**Zymomonas mobilis ZM4 proteome under increasing ethanol and isobutanol in minimal medium (1 to 178 of 357)**

Zymomonas mobilis ZM4 was grown anaerobically in glucose minimal medium alone or with 0.3, 0.6 or 0.8 M ethanol, or with 0.1 or 0.15 M isobutanol, and harvested at an OD600 of 0.5 for whole-cell proteomics. Ethanol is the bacterium's own main fermentation product, and isobutanol is a candidate advanced biofuel. Both alcohols disrupt membranes and slow growth at these levels. The ethanol and isobutanol series were each grown with their own untreated control.

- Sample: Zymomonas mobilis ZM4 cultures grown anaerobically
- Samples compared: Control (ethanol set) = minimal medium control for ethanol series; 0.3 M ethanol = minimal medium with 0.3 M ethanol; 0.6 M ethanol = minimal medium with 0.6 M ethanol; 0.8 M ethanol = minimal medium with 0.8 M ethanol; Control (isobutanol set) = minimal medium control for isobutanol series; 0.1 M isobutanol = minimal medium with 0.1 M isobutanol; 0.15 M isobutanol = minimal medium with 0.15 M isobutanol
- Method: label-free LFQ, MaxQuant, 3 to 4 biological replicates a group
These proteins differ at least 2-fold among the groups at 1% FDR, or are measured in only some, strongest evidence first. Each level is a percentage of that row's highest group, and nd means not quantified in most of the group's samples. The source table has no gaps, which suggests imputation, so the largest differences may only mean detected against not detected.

symbol,name,Control (ethanol set),0.3 M ethanol,0.6 M ethanol,0.8 M ethanol,Control (isobutanol set),0.1 M isobutanol,0.15 M isobutanol
ZMO0101,NAD-dependent epimerase/dehydratase,2,5,11,15,1,42,100
ZMO0026,Sel1 domain protein repeat-containing protein,20,100,70,52,23,17,1
ZMO1040,TonB-dependent receptor,15,100,58,38,30,28,<1
ZMO0609,Flagellar basal-body rod protein FlgG,49,100,66,57,26,15,4
ZMO1576,Short-chain dehydrogenase/reductase SDR,18,32,41,46,15,38,100
ZMO0285,"RND efflux system, outer membrane lipoprotein, NodT family",13,14,13,13,15,96,100
ZMO0610,Flagellar basal-body rod protein FlgF,56,100,60,45,30,20,9
ZMO0282,"Efflux transporter, RND family, MFP subunit",14,14,13,12,14,85,100
ZMO0912,DUF885 domain-containing protein,45,100,83,72,54,50,14
ZMO0188,TonB-dependent siderophore receptor,84,98,66,53,100,45,5
ZMO1976,Secreted protein,100,50,51,41,91,32,9
ZMO1373,Uncharacterized protein,27,70,75,66,12,30,100
ZMO1047,Phosphate-binding protein PstS,19,30,35,40,17,31,100
ZMO1449,Mannitol dehydrogenase domain protein,10,71,94,100,8,54,96
ZMO1705,Thioredoxin domain protein,18,29,42,54,17,51,100
ZMO1424,,27,38,51,62,19,47,100
ZMO0606,Flagellar protein FlgJ N-terminal domain-containing protein,64,100,70,43,27,35,13
ZMO0614,Flagellar basal body rod protein FlgB,58,100,88,77,37,34,11
ZMO0979,TonB-dependent receptor,88,93,73,52,100,75,9
ZMO0613,Flagellar basal-body rod protein FlgC,55,100,89,64,25,31,13
uvrA,UvrABC system protein A,22,28,33,40,21,49,100
ZMO0560,Aminotransferase class I and II,93,49,43,32,100,45,12
ZMO0361,Transporter,100,31,37,43,94,57,21
ZMO1291,Peptidase S10 serine carboxypeptidase,41,69,48,29,61,100,15
ZMO1522,TonB-dependent receptor,44,100,82,70,55,65,16
ZMO0687,Thiamine pyrophosphate protein TPP binding domain protein,100,27,28,30,89,48,45
ZMO1283,"Transcriptional regulator, LacI family",58,86,98,100,62,38,25
ZMO0128,TonB-dependent receptor,89,75,66,59,100,65,21
ZMO1439,Nitrilase/cyanide hydratase and apolipoprotein N-acyltransferase,91,100,73,60,63,38,12
ZMO1167,Peptidase S15,82,100,83,53,95,59,12
ZMO0611,Flagellar hook protein FlgE,68,100,71,56,69,49,16
ZMO1065,"Phage shock protein C, PspC",30,50,62,64,16,28,100
ZMO0664,Dicarboxylate transport domain-containing protein,88,100,92,86,88,71,6
ZMO0889,Aldose 1-epimerase,29,100,99,92,23,37,42
ZMO0283,Efflux pump membrane transporter,13,16,14,14,15,100,72
ZMO0632,,34,100,94,75,18,35,16
ZMO1593,Peptidase M61 domain protein,71,100,63,44,88,75,23
ZMO0145,Peptidase M28,57,100,88,78,67,61,22
ZMO1105,histidine kinase,67,100,94,89,73,57,22
ZMO1063,"Phage shock protein A, PspA",51,73,85,86,19,39,100
ZMO1081,CobQ/CobB/MinD/ParA nucleotide binding domain-containing protein,60,100,82,81,61,44,26
sacB,Levansucrase,61,32,27,31,100,29,21
ZMO0257,"Two component transcriptional regulator, winged helix family",42,59,58,58,30,52,100
phoC,Acid phosphatase,100,73,62,55,97,55,22
ZMO0794,Prolyl oligopeptidase,61,100,81,66,73,74,23
ZMO1992,Carboxymethylenebutenolidase,26,36,44,50,24,57,100
ZMO1475,TonB-dependent receptor plug,99,34,32,28,100,67,24
ZMO1571,Cytochrome bd ubiquinol oxidase subunit I,100,96,93,88,97,54,14
ZMO0989,Heat shock protein Hsp20,13,16,20,23,13,46,100
ZMO0561,TonB-dependent receptor plug,100,40,42,38,88,12,10
ZMO0318,Short-chain dehydrogenase/reductase SDR,37,79,93,100,32,33,44
ZMO0432,Arginase/agmatinase/formiminoglutamase,31,30,40,47,27,55,100
ZMO0605,Flagellar hook-associated protein 1,92,91,84,72,100,62,28
ZMO0925,Cold-shock DNA-binding domain protein,48,100,76,62,48,49,23
ZMO1485,Deoxyguanosinetriphosphate triphosphohydrolase,34,55,72,81,29,65,100
flgH,Flagellar L-ring protein,63,100,78,59,72,47,21
ZMO0694,YfdX protein,28,29,38,42,22,37,100
trpR,NAD(P)H dehydrogenase (quinone),40,49,60,69,29,53,100
ZMO0636,Flagellar assembly protein FliH,60,89,92,100,71,70,28
ZMO1581,Antibiotic biosynthesis monooxygenase,30,26,30,33,14,34,100
ZMO0819,UDP-glucose 6-dehydrogenase,46,52,53,50,33,51,100
ZMO0637,Flagellum-specific ATP synthase,59,99,95,100,74,80,31
flgI,Flagellar P-ring protein,77,100,74,65,77,50,19
ZMO1547,"Transcriptional regulator, TetR family",18,23,29,31,20,65,100
ZMO1422,Peptidase M16 domain protein,52,100,88,79,57,67,37
ZMO1085,Cellulose synthase operon C domain protein,58,100,94,86,66,55,26
ZMO1920,Sulfur globule protein,34,49,53,51,6,52,100
ZMO1842,FAD:protein FMN transferase,34,29,32,33,20,40,100
rpoH,RNA polymerase sigma factor RpoH,36,45,52,60,34,69,100
ZMO1033,Cyclopropane-fatty-acyl-phospholipid synthase,31,47,68,83,31,59,100
ZMO1738,"Two component transcriptional regulator, LytTR family",44,50,55,52,34,51,100
ZMO1417,DEAD/DEAH box helicase domain protein,74,50,43,35,100,53,22
ZMO1721,Glyoxalase/bleomycin resistance protein/dioxygenase,27,32,39,43,22,50,100
ZMOp108,,35,73,71,81,25,67,100
ZMO0992,Peptidase S10 serine carboxypeptidase,52,100,78,63,64,83,20
ZMO1993,Alcohol dehydrogenase GroES domain protein,34,44,52,55,31,60,100
ZMO0937,Aromatic-amino-acid transaminase,40,81,93,100,42,55,48
ZMO1844,Oxidoreductase domain protein,43,48,50,49,36,63,100
ZMO0486,FAS1-like dehydratase domain-containing protein,42,59,64,65,34,60,100
ZMO0179,fructose-bisphosphate aldolase,40,60,69,80,34,57,100
ZMO0657,Arginine/ornithine succinyltransferase subunit,56,100,84,76,65,68,33
pgi,Glucose-6-phosphate isomerase,42,51,47,45,40,79,100
ZMO0001,TonB-dependent receptor plug,45,93,100,69,71,64,11
ZMO0233,SnoaL-like domain-containing protein,36,39,48,49,29,50,100
ZMO1462,Thiamine pyrimidine synthase,86,31,41,38,100,38,25
ZMO1767,UTP--glucose-1-phosphate uridylyltransferase,42,45,50,52,38,62,100
ZMO0753,Glutaredoxin,35,47,52,60,31,56,100
mutM,Formamidopyrimidine-DNA glycosylase,36,46,53,60,34,62,100
ZMO1885,NADH:flavin oxidoreductase/NADH oxidase,40,42,48,51,35,59,100
shc,Squalene--hopene cyclase,100,59,56,52,96,51,18
ZMO1344,Aldo/keto reductase,39,58,49,49,35,51,100
ZMO1064,Phage shock protein B,26,32,39,40,14,20,100
frk,Fructokinase,42,44,46,51,41,83,100
glmS,Glutamine--fructose-6-phosphate aminotransferase [isomerizing],36,43,51,57,39,61,100
ZMO1325,Nucleotide-binding protein ZMO1325,38,61,72,77,39,63,100
ZMO0002,Aminotransferase class I and II,69,100,86,53,89,82,16
ZMO1116,"Glutamate synthase, small subunit",83,100,95,88,86,69,40
dxs1,1-deoxy-D-xylulose-5-phosphate synthase 1,100,73,72,66,94,61,34
ZMO1265,Metal-binding protein,100,49,47,48,100,44,22
ZMO0868,Hopene-associated glycosyltransferase HpnB,72,59,51,43,100,53,18
ZMO1690,Chaperone DnaJ domain protein,38,44,53,59,33,57,100
ZMOp408,,38,37,43,50,39,52,100
clpP,ATP-dependent Clp protease proteolytic subunit,39,42,48,53,35,56,100
ZMO1969,Sel1 domain protein repeat-containing protein,69,60,64,66,37,60,100
ZMO0011,RiboL-PSP-HEPN domain-containing protein,75,100,95,81,78,58,33
ZMO0805,NLP/P60 protein,55,60,61,58,38,57,100
rimO,Ribosomal protein uS12 methylthiotransferase RimO,90,55,56,62,100,57,34
ZMO1198,5-aminolevulinate synthase,100,85,81,73,99,55,37
ZMO0327,Sulfurtransferase,41,54,58,64,45,79,100
ZMO1568,TonB-dependent receptor,64,100,97,75,74,67,17
ZMO0215,5-formyltetrahydrofolate cyclo-ligase,41,46,57,65,35,68,100
ZMO0137,Sel1 domain protein repeat-containing protein,95,74,51,52,100,47,25
ZMO2041,,41,58,75,91,36,74,100
ZMO1264,Mandelate racemase/muconate lactonizing protein,100,44,53,51,100,49,27
ZMO0174,SnoaL,34,54,73,88,24,65,100
hslV,ATP-dependent protease subunit HslV,36,51,56,62,32,61,100
ZMO0247,"Heat shock protein HslVU, ATPase subunit HslU",39,50,57,64,38,74,100
ZMO0485,Acyl-CoA dehydrogenase domain protein,54,75,80,83,39,64,100
ZMO0487,HpcH/HpaI aldolase,46,74,74,72,41,69,100
ZMO0767,Uncharacterized protein,82,77,75,74,100,51,34
ZMO1136,Cytochrome-c peroxidase,62,100,88,79,61,68,41
ZMO1399,Fatty acid hydroxylase,27,28,30,30,33,100,70
gfo,Glucose--fructose oxidoreductase,99,92,97,100,96,62,44
ZMO0290,DUF445 domain-containing protein,16,28,40,54,17,50,100
adhB,Alcohol dehydrogenase 2,47,73,85,91,43,70,100
ZMO0921,Uncharacterized protein,37,49,55,65,38,74,100
ZMO1385,Toxic anion resistance family protein,44,50,53,56,34,66,100
ZMOp204,,39,49,60,70,43,68,100
ZMO0234,Probable periplasmic serine endoprotease DegP-like,54,73,84,90,45,79,100
thiC,Phosphomethylpyrimidine synthase,80,42,43,45,100,60,45
ZMO1350,Molybdopterin binding domain protein,44,54,61,66,40,61,100
ZMO0888,Resolvase domain protein,41,94,98,100,42,61,60
ZMO0902,TonB-dependent receptor,93,71,51,38,100,63,15
ZMO1060,Superoxide dismutase,52,55,58,58,35,67,100
ZMO1034,Calcium-binding EF-hand-containing protein,84,81,100,93,34,41,71
ZMO1685,D-3-phosphoglycerate dehydrogenase,95,100,96,100,92,79,46
ZMO0652,Flagellar secretion chaperone FliS,100,56,54,53,73,43,29
ZMO1749,VacJ family lipoprotein,95,90,74,61,100,64,29
ZMO1563,Salt-induced outer membrane protein,94,100,87,81,95,69,37
ZMO0442,"HAD-superfamily hydrolase, subfamily IA, variant 3",47,45,47,48,45,83,100
ZMO0443,Ribonucleoside-diphosphate reductase subunit beta,42,65,72,66,41,72,100
ZMO0604,Flagellin domain protein,91,100,91,81,94,69,38
ZMO0693,OsmC family protein,39,50,51,49,40,63,100
ZMO0722,Endothelin-converting enzyme 1,45,100,84,74,54,63,45
ZMO1604,Phosphodiesterase I,61,100,87,77,68,75,45
uvrC,UvrABC system protein C,7,25,51,48,24,72,100
ZMO1268,DNA-binding MarR family transcriptional regulator,76,86,84,85,100,51,21
ZMO1271,uroporphyrinogen-III C-methyltransferase,59,43,47,50,55,70,100
ZMO1909,DUF177 domain-containing protein,52,42,48,60,59,80,100
ZMO1984,Aldo/keto reductase,51,43,56,65,43,56,100
ZMO0635,Flagellar motor switch protein FliG,45,98,94,97,56,100,68
rimP,Ribosome maturation factor RimP,93,69,58,48,100,62,41
ZMOp409,,41,54,60,64,42,64,100
ZMO1730,serine O-acetyltransferase,58,100,91,85,74,53,36
ZMO1294,Sugar isomerase (SIS),92,51,49,42,100,99,95
ZMO1461,Aminoglycoside phosphotransferase,71,34,25,17,100,43,17
ddh,2-hydroxyacid dehydrogenase homolog,43,70,61,57,40,73,100
ZMO1859,Carbohydrate-selective porin OprB,30,33,31,23,33,100,58
ZMO0612,Basal-body rod modification protein FlgD,70,100,86,82,53,52,35
miaB,tRNA-2-methylthio-N(6)-dimethylallyladenosine synthase,98,54,58,57,100,58,46
ZMO1018,Phospholipid/cholesterol/gamma-HCH transport system permease protein,57,100,87,72,70,46,27
dnaK,Chaperone protein DnaK,45,48,59,65,42,70,100
dnaA,Chromosomal replication initiator protein DnaA,100,56,76,79,91,60,17
ZMO0236,Iron-sulfur cluster carrier protein,43,43,59,67,43,69,100
ZMO0153,Probable transcriptional regulatory protein ZMO0153,92,81,72,60,100,74,49
ZMO0062,Aldo/keto reductase,45,77,79,77,48,81,100
ZMO0919,diguanylate cyclase,31,95,93,100,74,56,7
ZMO0083,Chemotaxis protein CheA,98,89,99,95,100,72,27
ZMO1873,Glutaredoxin,42,48,56,66,40,68,100
uvrB,UvrABC system protein B,47,53,65,69,44,85,100
ZMO1569,Pyruvate formate-lyase-activating enzyme,65,86,90,100,74,36,23
ZMO1557,,82,50,51,54,84,89,100
ZMO0387,Phage major head protein,44,20,20,17,100,26,13
ZMO1400,N-acetyltransferase domain-containing protein,58,49,51,53,52,100,95
ZMO1812,,93,67,65,67,100,81,46
ZMO1117,Glutamate synthase [NADPH] large chain,88,100,91,85,93,69,40
ZMOp124,,100,86,79,69,98,55,38
ZMO1055,Diguanylate cyclase/phosphodiesterase,83,100,87,87,86,74,28

The RND efflux components ZMO0282 and ZMO0285 rise roughly seven-fold at both isobutanol doses but stay flat across the ethanol series. Flagellar rod and hook proteins (FlgB, FlgC, FlgE, FlgF, FlgG) are lowest at 0.15 M isobutanol, where ClpP and UvrA peak. Because the two alcohol series were grown and measured with separate controls, each dose is best compared with its own control.